== Protein distribution across size-exclusion chromatography fractions of Naja ashei venom ==

Venom pooled from a male and a female Ashe's spitting cobra (Naja ashei) caught in Kenya was separated by size-exclusion chromatography on Sephadex G-75. Peaks were pooled into fractions A to H, with fraction D dropped for low protein content, and each fraction was analysed by shotgun proteomics. Larger proteins elute first, so fraction A holds the biggest molecules and later fractions progressively smaller ones. Because few Naja ashei sequences are in the databases, most proteins were identified through homologues from other snakes.

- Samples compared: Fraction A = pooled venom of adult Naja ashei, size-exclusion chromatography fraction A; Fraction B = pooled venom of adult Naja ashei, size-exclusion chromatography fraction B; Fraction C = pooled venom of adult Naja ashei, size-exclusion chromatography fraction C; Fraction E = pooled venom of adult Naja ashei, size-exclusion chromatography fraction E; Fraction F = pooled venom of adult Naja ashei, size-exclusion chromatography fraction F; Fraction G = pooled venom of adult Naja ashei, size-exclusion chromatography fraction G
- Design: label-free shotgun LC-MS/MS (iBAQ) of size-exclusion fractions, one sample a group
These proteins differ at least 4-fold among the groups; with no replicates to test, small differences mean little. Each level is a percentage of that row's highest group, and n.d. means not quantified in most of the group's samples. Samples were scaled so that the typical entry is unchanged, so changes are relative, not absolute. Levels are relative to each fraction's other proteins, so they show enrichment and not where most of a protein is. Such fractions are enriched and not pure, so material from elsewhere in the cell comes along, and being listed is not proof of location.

Phospholipase A2 'basic' (P00605) from Naja ashei: Fraction A = <1, Fraction B = <1, Fraction C = <1, Fraction E = 49, Fraction F = 100, Fraction G = <1; Cytotoxin 1 (P01468) from Naja ashei: Fraction A = <1, Fraction B = <1, Fraction C = <1, Fraction E = <1, Fraction F = 2, Fraction G = 100; Basic phospholipase A2 CM-II (P00603) from Naja ashei: Fraction A = <1, Fraction B = <1, Fraction C = <1, Fraction E = 100, Fraction F = 83, Fraction G = 1; Venom nerve growth factor (P01140) from Naja ashei: Fraction A = <1, Fraction B = <1, Fraction C = <1, Fraction E = 100, Fraction F = 18, Fraction G = <1; Weak toxin CM-13b (P01399) from Naja ashei: Fraction A = <1, Fraction B = <1, Fraction C = <1, Fraction E = <1, Fraction F = <1, Fraction G = 100; Zinc metalloproteinase-disintegrin-like cobrin (Q9PVK7) from Naja ashei: Fraction A = <1, Fraction B = <1, Fraction C = 100, Fraction E = <1, Fraction F = <1, Fraction G = n.d.; Snake venom metalloproteinase-disintegrin-like mocarhagin (Q10749) from Naja ashei: Fraction A = 100, Fraction B = 5, Fraction C = 3, Fraction E = <1, Fraction F = <1, Fraction G = <1; Cytotoxin 5 (P25517) from Naja ashei: Fraction A = 6, Fraction B = <1, Fraction C = 1, Fraction E = 1, Fraction F = 1, Fraction G = 100; Metalloproteinase type III 2 (A0A194AS47) from Micrurus tener: Fraction A = <1, Fraction B = 100, Fraction C = 6, Fraction E = 1, Fraction F = 1, Fraction G = <1; L-amino-acid oxidase (A8QL58) from Naja ashei: Fraction A = 100, Fraction B = <1, Fraction C = <1, Fraction E = <1, Fraction F = <1, Fraction G = n.d..
Cysteine-rich venom protein natrin-1 (Q7T1K6) from Naja ashei: Fraction A = 1, Fraction B = <1, Fraction C = <1, Fraction E = 100, Fraction F = 6, Fraction G = <1; Zinc metalloproteinase-disintegrin-like atrase-A (D5LMJ3) from Naja ashei: Fraction A = 28, Fraction B = <1, Fraction C = 100, Fraction E = <1, Fraction F = <1, Fraction G = n.d.; Endonuclease domain-containing 1 protein (ENDOD1) from Ophiophagus hannah: Fraction A = <1, Fraction B = <1, Fraction C = <1, Fraction E = 100, Fraction F = 33, Fraction G = n.d.; Zinc metalloproteinase-disintegrin-like atrase-B (D6PXE8) from Naja ashei: Fraction A = 1, Fraction B = 100, Fraction C = 14, Fraction E = <1, Fraction F = <1, Fraction G = n.d.; Naniproin (P0DSN1) from Naja ashei: Fraction A = 3, Fraction B = <1, Fraction C = 1, Fraction E = <1, Fraction F = 10, Fraction G = 100; Glutathione peroxidase (Gpx3) from Ophiophagus hannah: Fraction A = 9, Fraction B = 100, Fraction C = <1, Fraction E = <1, Fraction F = n.d., Fraction G = n.d.; Immunoglobulin subtype domain-containing protein (A0A2D4LDN5) from Micrurus spixii: Fraction A = <1, Fraction B = 4, Fraction C = 100, Fraction E = <1, Fraction F = n.d., Fraction G = n.d.; Cobra venom factor (Q91132) from Naja ashei: Fraction A = 100, Fraction B = <1, Fraction C = <1, Fraction E = 1, Fraction F = <1, Fraction G = 3; Venom phosphodiesterase (A0A2D0TC04) from Naja ashei: Fraction A = 100, Fraction B = 1, Fraction C = <1, Fraction E = <1, Fraction F = <1, Fraction G = <1; Snake venom 5'-nucleotidase (A0A2I4HXH5) from Naja ashei: Fraction A = 100, Fraction B = 1, Fraction C = 15, Fraction E = <1, Fraction F = <1, Fraction G = <1.
Amine oxidase (R4FID0) from Denisonia devisi: Fraction A = 100, Fraction B = <1, Fraction C = <1, Fraction E = n.d., Fraction F = n.d., Fraction G = n.d.; Ig-like domain-containing protein (A0A2D4LER7) from Micrurus spixii: Fraction A = 100, Fraction B = 1, Fraction C = 2, Fraction E = n.d., Fraction F = n.d., Fraction G = n.d.; Ophiophagus venom factor (I2C090) from Ophiophagus hannah: Fraction A = 100, Fraction B = <1, Fraction C = <1, Fraction E = <1, Fraction F = n.d., Fraction G = n.d.; Metalloproteinase 7 (A0A346CM02) from Ahaetulla prasina: Fraction A = <1, Fraction B = 100, Fraction C = 21, Fraction E = 4, Fraction F = 6, Fraction G = <1; Aminopeptidase (ERAP1) from Ophiophagus hannah: Fraction A = 100, Fraction B = <1, Fraction C = n.d., Fraction E = n.d., Fraction F = n.d., Fraction G = n.d.; Ecto-5-nucleotidase 1c (U3FYP9) from Micrurus fulvius: Fraction A = 100, Fraction B = 2, Fraction C = 59, Fraction E = n.d., Fraction F = n.d., Fraction G = n.d.; Transferrin (Q1EL74) from Boaedon fuliginosus: Fraction A = 2, Fraction B = 47, Fraction C = 100, Fraction E = n.d., Fraction F = <1, Fraction G = n.d..

The fractions follow molecular size. Large enzymes and complement-like proteins (cobra venom factor, venom phosphodiesterase, L-amino-acid oxidase, 5'-nucleotidase, aminopeptidase) peak in fraction A, and several snake venom metalloproteinases peak in B or C. Phospholipases A2, venom nerve growth factor and the cysteine-rich venom protein peak in E or F, while the small three-finger toxins (cytotoxins 1 and 5, weak toxin CM-13b) peak in G. Protein names come from related species such as king cobra and other Naja, so they indicate the protein family rather than confirmed Naja ashei sequences.